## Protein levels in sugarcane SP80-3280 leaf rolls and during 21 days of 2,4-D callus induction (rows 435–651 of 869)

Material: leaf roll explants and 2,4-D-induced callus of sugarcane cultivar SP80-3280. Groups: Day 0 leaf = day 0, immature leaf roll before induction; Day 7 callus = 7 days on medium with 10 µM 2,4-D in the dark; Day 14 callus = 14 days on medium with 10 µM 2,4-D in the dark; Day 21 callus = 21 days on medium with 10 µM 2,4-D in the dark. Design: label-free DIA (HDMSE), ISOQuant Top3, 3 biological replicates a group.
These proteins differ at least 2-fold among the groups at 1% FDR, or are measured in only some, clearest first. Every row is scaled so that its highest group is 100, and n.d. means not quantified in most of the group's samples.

| id | description | Day 0 leaf | Day 7 callus | Day 14 callus | Day 21 callus |
| --- | --- | --- | --- | --- | --- |
| Sspon.01G0005550-3D | ADP-ribosylation factor-like protein 8a | 100 | 44 | 34 | 36 |
| Sspon.03G0014110-1A | glutathione S-transferase 4 | n.d. | 16 | 42 | 100 |
| Sspon.08G0022540-2C | sucrose synthase 1 | 41 | 88 | 100 | 98 |
| Sspon.02G0026020-1A | mavicyanin-like | 100 | 32 | 17 | n.d. |
| Sspon.06G0017110-2C | patatin-like protein 1 | 21 | 28 | 38 | 100 |
| Sspon.02G0003400-2B | alanine aminotransferase 2 | 32 | 59 | 78 | 100 |
| Sspon.03G0005860-2D | UDP-arabinopyranose mutase 1-like | 100 | 28 | n.d. | n.d. |
| Sspon.01G0033570-1A | Protein EXPORTIN 1A | 28 | 77 | 67 | 100 |
| Sspon.03G0006720-1P | hexokinase-5 | 100 | 33 | 40 | 63 |
| Sspon.01G0014180-1A | expansin 92 | n.d. | 16 | 100 | 85 |
| Sspon.04G0012520-1A | cytochrome P450 CYP73A100-like | n.d. | 100 | 27 | 27 |
| Sspon.07G0024870-1B | phosphoribosylformylglycinamidine cyclo-ligase, chloroplastic/mitochondrial | 32 | 31 | 60 | 100 |
| Sspon.03G0001870-2D | probable methyltransferase PMT26 | 100 | 35 | 32 | n.d. |
| Sspon.03G0022020-2P | Ubiquitin carboxyl-terminal hydrolase 14-like | 31 | 52 | 70 | 100 |
| Sspon.06G0003710-4D | sorbitol dehydrogenase | n.d. | 33 | 86 | 100 |
| Sspon.08G0004920-1A | plasma membrane ATPase 4-like isoform X1 | 33 | 79 | 73 | 100 |
| Sspon.01G0028910-2B | glucose-6-phosphate isomerase, cytosolic | 37 | 71 | 100 | 97 |
| Sspon.03G0044930-1D | cell division cycle 5-like protein | 37 | 76 | 100 | 90 |
| Sspon.02G0018440-1A | Calcium-dependent lipid-binding (CaLB domain) family protein | 38 | 100 | 77 | 28 |
| Sspon.07G0016910-1A | peroxidase 4 | n.d. | 34 | 41 | 100 |
| Sspon.01G0003170-1A | phosphoserine aminotransferase 1, chloroplastic-like | 33 | 100 | 48 | 32 |
| Sspon.02G0022820-1A | Pathogenesis-related protein 1 | n.d. | 100 | 52 | 46 |
| Sspon.07G0012490-3D | dihydrolipoyl dehydrogenase 1, chloroplastic | 100 | 26 | 28 | 30 |
| Sspon.01G0047160-1B | Semi-active E176Q mutant of rice BGlu1, a plant exoglucanase/beta-glucosidase | 85 | 100 | 37 | 33 |
| Sspon.08G0012040-1A | lysM domain-containing GPI-anchored protein LYP6-like | 100 | 76 | 19 | n.d. |
| Sspon.08G0013730-2B | ribonucleoside-diphosphate reductase large subunit | 34 | 76 | 100 | 69 |
| Sspon.07G0011920-2B | NADH dehydrogenase [ubiquinone] 1 alpha subcomplex subunit 2 | 100 | 38 | 38 | 27 |
| Sspon.03G0015040-1A | S-adenosylmethionine synthase 1 | 83 | 100 | 51 | 32 |
| Sspon.02G0012400-2C | Heat shock protein 90-5, chloroplastic-like | n.d. | 34 | 54 | 100 |
| Sspon.04G0010990-1A | glyoxylate/succinic semialdehyde reductase 1 | 100 | 68 | 45 | 34 |
| Sspon.01G0018000-1A | GDP-mannose 3,5-epimerase 1 | 41 | 85 | 100 | 100 |
| Sspon.03G0009670-1A | aspartic proteinase oryzasin-1-like | 100 | 44 | 27 | 31 |
| Sspon.07G0032490-2D | USP family protein | 100 | 38 | 23 | 17 |
| Sspon.02G0002500-1A | DExH-box ATP-dependent RNA helicase DExH12 | 29 | 56 | 74 | 100 |
| Sspon.02G0041180-2C | V-type proton ATPase subunit G1-like | 100 | 70 | 64 | 35 |
| Sspon.06G0007610-1A | bifunctional aspartokinase/homoserine dehydrogenase 1, chloroplastic | 38 | 95 | 100 | 96 |
| Sspon.02G0022190-1A | nitrile-specifier protein 5 | 100 | 48 | 34 | 32 |
| Sspon.02G0014930-3D | Ubiquitin receptor RAD23c | 34 | 60 | 77 | 100 |
| Sspon.08G0001730-3C | 60S ribosomal protein L30 | 100 | 55 | 21 | n.d. |
| Sspon.06G0021590-1B | malate dehydrogenase, chloroplastic-like | 35 | 83 | 100 | 79 |
| Sspon.06G0013830-1A | Serine hydroxymethyltransferase 4 | 100 | 34 | 41 | 97 |
| Sspon.08G0016040-1A | enolase 1 | 38 | 54 | 94 | 100 |
| Sspon.03G0010210-3C | malate dehydrogenase, mitochondrial | 100 | 65 | 58 | 39 |
| Sspon.03G0010040-1P | isocitrate dehydrogenase | 38 | 69 | 84 | 100 |
| Sspon.03G0013340-2B | DEAD-box ATP-dependent RNA helicase 40-like isoform X1 | 20 | 100 | 90 | 66 |
| Sspon.02G0023570-1A | leucine-rich repeat extensin-like protein 4 | n.d. | 34 | 67 | 100 |
| Sspon.05G0001560-1A | Leucine--tRNA ligase, cytoplasmic | 39 | 94 | 99 | 100 |
| Sspon.04G0002530-2B | 1-aminocyclopropane-1-carboxylate oxidase 1 | 100 | 21 | 18 | 21 |
| Sspon.03G0009210-1A | ubiquitin-conjugating enzyme E2 36 | 27 | 22 | 100 | 28 |
| Sspon.01G0009460-1A | Serine/arginine-rich-splicing factor SR34 | 37 | 31 | 46 | 100 |
| Sspon.06G0024720-1B | protein mago nashi | 100 | 64 | 37 | 28 |
| Sspon.07G0005360-1A | 60S ribosomal protein L30 | 100 | 69 | 30 | n.d. |
| Sspon.04G0018470-1P | eukaryotic initiation factor 4A | 36 | 51 | 83 | 100 |
| Sspon.03G0032470-2C | probable aldo-keto reductase 1 | 100 | 48 | 54 | 33 |
| Sspon.08G0010800-1A | Pyrophosphate--fructose 6-phosphate 1-phosphotransferase subunit beta | n.d. | 33 | 100 | 64 |
| Sspon.01G0016840-1A | phosphoenolpyruvate carboxykinase (ATP) | 28 | 59 | 100 | 81 |
| Sspon.06G0003910-1A | proteasome subunit alpha type-7-A | 100 | 57 | 33 | 47 |
| Sspon.05G0011080-3C | ultraviolet-B receptor UVR8 | 100 | 56 | 44 | 35 |
| Sspon.07G0013160-1A | sulfite oxidase-like | n.d. | 26 | 56 | 100 |
| Sspon.04G0003110-1A | annexin p35 | 100 | 23 | 54 | 56 |
| Sspon.01G0009130-1A | 5-pentadecatrienyl resorcinol O-methyltransferase | n.d. | 32 | 21 | 100 |
| Sspon.03G0015920-1A | Thiamine pyrophosphate enzyme, C-terminal TPP-binding | 36 | 100 | 80 | 99 |
| Sspon.06G0025490-1B | thioredoxin reductase | n.d. | 21 | 42 | 100 |
| Sspon.02G0017960-1A | superoxide dismutase | 100 | 33 | 56 | 53 |
| Sspon.05G0006590-2B | salutaridine reductase-like | 100 | 42 | 47 | 33 |
| Sspon.05G0031020-1C | oxygen-dependent coproporphyrinogen-III oxidase, chloroplastic | 32 | 100 | 85 | 94 |
| Sspon.04G0014600-2B | citrate synthase, glyoxysomal-like | 37 | 100 | 93 | 70 |
| Sspon.06G0013250-1A | GroES-like zinc-binding alcohol dehydrogenase family protein | 39 | 55 | 71 | 100 |
| Sspon.01G0004450-1A | proteasome subunit alpha type-6 | 89 | 100 | 70 | 34 |
| Sspon.02G0022290-3C | histone-lysine N-methyltransferase, H3 lysine-9 specific SUVH1-like | 31 | 78 | 95 | 100 |
| Sspon.01G0022760-1A | chlorophyll a-b binding protein, chloroplastic | 100 | 28 | 31 | n.d. |
| Sspon.02G0016740-1A | phosphoenolpyruvate carboxylase 2 | 100 | 35 | 31 | 46 |
| Sspon.08G0000910-2C | chitinase | 20 | 100 | 42 | 60 |
| Sspon.07G0006570-1A | Uracil phosphoribosyltransferase | 100 | 43 | 41 | 38 |
| Sspon.08G0010980-1A | 12-oxophytodienoate reductase 7 | 100 | 52 | 33 | n.d. |
| Sspon.05G0005760-2B | expansin-B15-like isoform X2 | n.d. | 31 | 100 | 80 |
| Sspon.03G0022020-1P | Ubiquitin carboxyl-terminal hydrolase 14-like | 36 | 100 | 67 | 56 |
| Sspon.01G0025420-1A | proteasome subunit beta type-2 | 100 | 67 | 52 | 33 |
| Sspon.07G0034100-1C | 2-alkenal reductase (NADP(+)-dependent)-like | 100 | 67 | 49 | 29 |
| Sspon.07G0001500-1A | 40S ribosomal protein S12 | 32 | 100 | 99 | 80 |
| Sspon.04G0028640-1B | porphobilinogen deaminase, chloroplastic | 100 | 39 | 37 | 41 |
| Sspon.02G0036590-2C | Cathepsin B-like cysteine proteinase 3 | 33 | 59 | 69 | 100 |
| Sspon.04G0009480-1A | ras-related protein Rab-2-B-like | 54 | 29 | 100 | 40 |
| Sspon.05G0020530-1T | long chain acyl-CoA synthetase 8 | 25 | 62 | 71 | 100 |
| Sspon.03G0021100-2C | Serine carboxypeptidase-like 27 | 100 | 44 | 32 | 53 |
| Sspon.05G0001970-3D | Plasma membrane ATPase | 28 | 100 | 71 | 96 |
| Sspon.06G0012450-1A | MA3 DOMAIN-CONTAINING TRANSLATION REGULATORY FACTOR 1-like | 34 | 49 | 68 | 100 |
| Sspon.01G0034580-2D | 60S ribosomal protein L5-1 | 100 | 89 | 78 | 34 |
| Sspon.07G0021680-1B | splicing factor U2af small subunit B | 29 | 74 | 100 | 48 |
| Sspon.02G0031490-1A | pyruvate dehydrogenase E1 component subunit beta-3, chloroplastic | 100 | 82 | 41 | 29 |
| Sspon.05G0030370-1B | 40S ribosomal protein S16 | 100 | 18 | 41 | 75 |
| Sspon.02G0006700-2C | Reactive Intermediate Deaminase A, chloroplastic | 100 | 60 | 60 | 22 |
| Sspon.08G0015870-1A | Proteasome subunit beta type-6 | 100 | 79 | 62 | 33 |
| Sspon.08G0011710-3D | alternative NAD(P)H-ubiquinone oxidoreductase C1, chloroplastic/mitochondrial isoform X1 | 100 | 76 | 34 | 39 |
| Sspon.02G0007500-1A | probable inactive purple acid phosphatase 1 | 32 | 100 | 88 | 74 |
| Sspon.08G0010420-2B | ketose-bisphosphate aldolase class-II family protein | 38 | 84 | 100 | 74 |
| Sspon.05G0014760-1A | DNA-directed RNA polymerases II, IV and V subunit 11-like | 100 | 58 | 47 | 28 |
| Sspon.06G0012780-1A | RNA-binding (RRM/RBD/RNP motifs) family protein | 56 | 22 | 33 | 100 |
| Sspon.03G0004290-3C | phosphoglycerate kinase, chloroplastic | 100 | 50 | 36 | 32 |
| Sspon.01G0017760-1A | putative serine/threonine-protein phosphatase PP2A-4 catalytic subunit | n.d. | 36 | 77 | 100 |
| Sspon.02G0013900-2C | aldehyde dehydrogenase family 7 member A1 | 36 | 55 | 62 | 100 |
| Sspon.02G0026110-1A | probable pyridoxal 5'-phosphate synthase subunit PDX1.1 | 43 | 85 | 100 | 76 |
| Sspon.01G0006740-1A | 40S ribosomal protein S3a | 87 | 38 | 100 | 89 |
| Sspon.06G0002420-3C | ras-related protein RABA5c-like | 100 | 46 | 44 | 36 |
| Sspon.02G0008540-2B | Chitin elicitor-binding protein | 100 | 43 | 27 | 39 |
| Sspon.01G0037280-2C | V-type proton ATPase subunit a3 | 100 | 57 | 49 | 42 |
| Sspon.06G0024090-1B | external alternative NAD(P)H-ubiquinone oxidoreductase B2, mitochondrial-like | 100 | 37 | 33 | 31 |
| Sspon.01G0045330-1B | subtilisin-like protease SBT1.7 | 100 | 34 | 22 | 28 |
| Sspon.05G0039230-1D | ferritin-1, chloroplastic | 80 | 100 | 53 | 19 |
| Sspon.08G0011360-4D | annexin D7 | 42 | 35 | 40 | 100 |
| Sspon.05G0002880-2C | ABC transporter C family member 2-like | 33 | 67 | 97 | 100 |
| Sspon.03G0015020-1P | peroxidase 5 | 34 | 100 | 66 | 89 |
| Sspon.03G0024710-2B | eukaryotic translation initiation factor 3 subunit L-like | 37 | 75 | 79 | 100 |
| Sspon.01G0040790-2C | Protein SRG1 | 100 | 48 | 25 | 33 |
| Sspon.01G0012810-4D | 3-oxo-Delta(4,5)-steroid 5-beta-reductase | 38 | 100 | 77 | 41 |
| Sspon.02G0013570-1A | Protein disulfide isomerase-like 2-3 | 100 | 77 | 70 | 38 |
| Sspon.05G0017070-1A | Alcohol dehydrogenase superfamily | n.d. | 100 | 64 | 34 |
| Sspon.08G0025330-1C | polyubiquitin isoform X19 | 99 | 67 | 100 | 42 |
| Sspon.01G0050940-1C | 40S ribosomal protein S28 | 100 | 75 | 36 | 43 |
| Sspon.03G0022570-1A | acyl transferase 9 | 46 | 93 | 100 | 91 |
| Sspon.02G0037480-1B | formate--tetrahydrofolate ligase | 41 | 64 | 83 | 100 |
| Sspon.07G0010360-2B | ruBisCO large subunit-binding protein subunit alpha, chloroplastic | 100 | 48 | 44 | 33 |
| Sspon.06G0000330-3C | 14-3-3-like protein GF14-A | 100 | 58 | 55 | 34 |
| Sspon.05G0022060-1B | Peroxidase 16 | 100 | 31 | n.d. | n.d. |
| Sspon.01G0032980-1A | U2 small nuclear ribonucleoprotein A' | 100 | 57 | 40 | 56 |
| Sspon.02G0032500-3C | acetyl-CoA acetyltransferase, cytosolic 1-like | 68 | 100 | 58 | 29 |
| Sspon.06G0014980-3C | probable xyloglucan endotransglucosylase/hydrolase | 100 | 77 | 28 | n.d. |
| Sspon.01G0052050-1C | trifunctional UDP-glucose 4,6-dehydratase/UDP-4-keto-6-deoxy-D-glucose 3,5-epimerase/UDP-4-keto-L-rhamnose-reductase RHM1 | 100 | 60 | 47 | 44 |
| Sspon.08G0017570-1B | peptidyl-prolyl cis-trans isomerase CYP19-4-like isoform X2 | 81 | 100 | 72 | 37 |
| Sspon.01G0013430-1A | probable glutathione S-transferase GSTU6 | n.d. | 97 | 100 | 40 |
| Sspon.01G0005630-1A | mitochondrial outer membrane protein porin 5 | 100 | 90 | 61 | 29 |
| Sspon.05G0008110-3C | protein HEAT INTOLERANT 4-like | 30 | 81 | 86 | 100 |
| Sspon.01G0029890-4D | fasciclin-like arabinogalactan protein 16 | 100 | 64 | 66 | 32 |
| Sspon.02G0039620-1P | Polyadenylate-binding protein 2 | 48 | 84 | 100 | 95 |
| Sspon.01G0008860-1T | ricin B-like lectin R40C1 | 100 | 67 | 56 | 28 |
| Sspon.01G0025920-4D | beta-glucosidase 7 | 100 | 57 | 46 | 41 |
| Sspon.04G0010540-1A | probable glutathione S-transferase GSTF1 | 27 | 91 | 100 | 94 |
| Sspon.08G0024210-1B | 6-phosphogluconate dehydrogenase, decarboxylating 1 | 100 | 64 | 59 | 39 |
| Sspon.04G0011700-2D | peroxidase 2-like | n.d. | 32 | 69 | 100 |
| Sspon.07G0012540-4D | importin subunit alpha-1b | 38 | 94 | 100 | 72 |
| Sspon.03G0022180-1A | eukaryotic translation initiation factor 3 subunit M-like | 39 | 100 | 93 | 77 |
| Sspon.05G0030670-1P | macrophage migration inhibitory factor homolog isoform X1 | 100 | 75 | 61 | 35 |
| Sspon.01G0051580-1C | 17.9 kDa class I heat shock protein-like | 100 | 37 | 24 | 48 |
| Sspon.05G0022720-2D | sm-like protein LSM7 | 100 | 62 | 49 | 28 |
| Sspon.05G0008810-1A | isocitrate dehydrogenase | 47 | 41 | 83 | 100 |
| Sspon.05G0009790-1A | 14-3-3-like protein GF14-6 | 100 | 98 | 58 | 35 |
| Sspon.08G0024390-1P | proteasome subunit beta type-7-A-like | 100 | 75 | 57 | 26 |
| Sspon.08G0005280-1A | heterogeneous nuclear ribonucleoprotein 1 | 41 | 100 | 97 | 92 |
| Sspon.08G0004370-1A | V-type proton ATPase catalytic subunit A | 85 | 72 | 38 | 100 |
| Sspon.08G0014700-2B | mitogen-activated protein kinase 1 | 34 | 100 | 66 | 61 |
| Sspon.03G0009530-1P | ribokinase | 37 | 36 | 62 | 100 |
| Sspon.04G0006710-1A | aquaporin PIP1-2 | 100 | 54 | 27 | 24 |
| Sspon.02G0008850-1A | unnamed protein product | 100 | 76 | 76 | 32 |
| Sspon.04G0016800-1P | probable receptor-like protein kinase At1g80640 | 100 | 82 | 48 | 27 |
| Sspon.01G0025300-1A | hemiasterlin resistant protein 1-like | 40 | 100 | 68 | 35 |
| Sspon.02G0000460-1A | ubiquitin-activating enzyme E1 3 isoform X2 | 41 | 87 | 100 | 80 |
| Sspon.02G0048990-1C | ferredoxin-2, mitochondrial | 100 | 57 | 48 | 39 |
| Sspon.03G0013410-1A | ubiquitin carboxyl-terminal hydrolase 6 | 48 | 100 | 81 | 34 |
| Sspon.03G0039930-1P | histone H2B.11 | 100 | 36 | 31 | 59 |
| Sspon.01G0008860-2B | ricin B-like lectin R40G2 | 100 | 45 | 48 | 40 |
| Sspon.03G0010130-1P | ketol-acid reductoisomerase, chloroplastic | 40 | 100 | 99 | 52 |
| Sspon.03G0027920-2D | Villin-2 | 100 | 39 | 31 | 44 |
| Sspon.04G0029560-1B | bifunctional protein FolD 4, chloroplastic | 36 | 59 | 64 | 100 |
| Sspon.02G0023390-2P | 60S ribosomal protein L4-1 | 68 | 34 | 100 | 35 |
| Sspon.02G0011980-1A | Heat shock protein Hsp90 | 64 | 43 | 73 | 100 |
| Sspon.06G0010370-1A | adenylate kinase 4 | 100 | 81 | 40 | 54 |
| Sspon.08G0022480-1B | 20 kDa chaperonin, chloroplastic-like | 100 | 64 | 43 | 28 |
| Sspon.03G0042170-2D | 1-aminocyclopropane-1-carboxylate oxidase 1 | n.d. | 100 | 39 | 76 |
| Sspon.02G0034090-1P | 40S ribosomal protein S3-1 | 100 | 46 | 40 | 42 |
| Sspon.04G0016860-1A | ubiquitin fusion degradation protein 1 homolog | 37 | 51 | 60 | 100 |
| Sspon.03G0014960-1A | dihydrolipoyl dehydrogenase 1, mitochondrial | 35 | 100 | 34 | 56 |
| Sspon.02G0010910-1A | proteasome subunit beta type-1 | 100 | 75 | 62 | 39 |
| Sspon.04G0026340-1B | 26S proteasome regulatory subunit 7A | 44 | 100 | 79 | 78 |
| Sspon.01G0009220-2P | peroxidase 2 | 56 | 57 | 35 | 100 |
| Sspon.01G0032950-1A | elongation factor Tu, mitochondrial | 44 | 62 | 74 | 100 |
| Sspon.05G0002290-1A | oryzain alpha chain | 42 | 42 | 56 | 100 |
| Sspon.07G0012250-2B | Arginine--tRNA ligase chloroplastic/mitochondrial | 39 | 60 | 70 | 100 |
| Sspon.06G0004560-1A | BAHD acyltransferase DCR | 100 | 43 | 39 | 81 |
| Sspon.07G0003330-2B | Histone deacetylase HDT2 | 34 | 51 | 49 | 100 |
| Sspon.02G0004240-1A | MFP1 attachment factor 1 | 100 | 48 | 28 | 27 |
| Sspon.04G0004330-3D | aldehyde dehydrogenase2 | 53 | 100 | 72 | 29 |
| Sspon.04G0008880-1P | glucose-6-phosphate 1-dehydrogenase, cytoplasmic isoform-like | 70 | 100 | 71 | 35 |
| Sspon.07G0018540-3C | probable diaminopimelate decarboxylase, chloroplastic | 100 | 87 | 56 | 46 |
| Sspon.08G0009020-3D | protein adenylyltransferase SelO-like | 100 | 49 | 49 | 36 |
| Sspon.04G0021530-2C | replication protein A 32 kDa subunit A-like | 100 | 52 | 35 | n.d. |
| Sspon.07G0007970-1A | tubulin beta-2 chain | 63 | 48 | 37 | 100 |
| Sspon.01G0004230-3D | Multiple organellar RNA editing factor 8, chloroplastic/mitochondrial | 46 | 62 | 83 | 100 |
| Sspon.07G0014260-3D | glutamate--cysteine ligase A, chloroplastic | 38 | 95 | 100 | 93 |
| Sspon.06G0016170-1A | GDP-mannose 3,5-epimerase 2 | n.d. | 42 | 70 | 100 |
| Sspon.06G0012140-1A | UDP-glucose:2-hydroxyflavanone C-glucosyltransferase | 100 | 37 | 30 | n.d. |
| Sspon.02G0017410-1A | serine/threonine-protein phosphatase PP-X isozyme 2 | 100 | 78 | 69 | 25 |
| Sspon.06G0009170-3C | 26S proteasome non-ATPase regulatory subunit 8 homolog A | 60 | 44 | 77 | 100 |
| Sspon.03G0000280-2P | probable nucleolar protein 5-2 | n.d. | 38 | 48 | 100 |
| Sspon.03G0009580-1P | eukaryotic translation initiation factor 3 subunit D-like | 42 | 100 | 71 | 36 |
| Sspon.01G0002150-2B | Aconitate hydratase 1 | 71 | 44 | 50 | 100 |
| Sspon.03G0022050-1A | 2-hydroxyacyl-CoA lyase | 43 | 70 | 92 | 100 |
| Sspon.04G0001610-1T | leucine aminopeptidase 2, chloroplastic | n.d. | 46 | 58 | 100 |
| Sspon.04G0014380-2C | phosphoenolpyruvate carboxylase | 40 | 66 | 65 | 100 |
| Sspon.08G0013830-1A | Pre-mRNA-processing-splicing factor 8A | 36 | 45 | 65 | 100 |
| Sspon.03G0015810-3C | heat shock cognate 70 kDa protein-like | 100 | 55 | 48 | 36 |
| Sspon.05G0011220-1A | protein disulfide isomerase-like 5-2 | 100 | 63 | 52 | 41 |
| Sspon.05G0005600-1T | probable phospholipid hydroperoxide glutathione peroxidase 6, mitochondrial | 41 | 90 | 100 | 60 |
| Sspon.03G0017500-2B | protein TPR1 isoform X2 | 67 | 100 | 83 | 43 |
| Sspon.07G0029590-2C | ubiquitin-fold modifier 1 | 100 | 74 | 81 | 25 |
| Sspon.02G0048980-2D | proteasome subunit beta type-4 | 100 | 73 | 54 | 41 |
| Sspon.01G0001800-1A | NADH dehydrogenase [ubiquinone] 1 beta subcomplex subunit 7 | 100 | 48 | 45 | 48 |
| Sspon.04G0010990-1T | glyoxylate/succinic semialdehyde reductase 1 | 100 | 64 | 54 | 40 |
| Sspon.05G0011060-1A | protein disulfide isomerase-like 1-2 | n.d. | n.d. | 38 | 100 |
| Sspon.07G0006600-2B | Delta-1-pyrroline-5-carboxylate synthase B | 39 | 65 | 77 | 100 |
| Sspon.04G0029160-2C | Spliceosome-associated protein 130 A-like | 41 | 87 | 88 | 100 |
| Sspon.03G0009670-1P | Aspartic proteinase A1 | 50 | 45 | 52 | 100 |
| Sspon.08G0005280-1P | RNA-binding (RRM/RBD/RNP motifs) family protein | 35 | 53 | 52 | 100 |
| Sspon.02G0024210-3C | IAP-like protein 1 | 39 | 86 | 79 | 100 |
| Sspon.06G0025370-1B | 14-3-3-like protein GF14-D | 41 | 77 | 100 | 88 |
| Sspon.03G0027260-1P | 6-phosphogluconate dehydrogenase, decarboxylating 1 | 45 | 100 | 70 | 96 |
| Sspon.07G0016920-2C | peroxidase 4 | n.d. | 42 | 70 | 100 |
| Sspon.02G0011030-2B | peptidyl-prolyl cis-trans isomerase FKBP15-1-like | 100 | 84 | 40 | n.d. |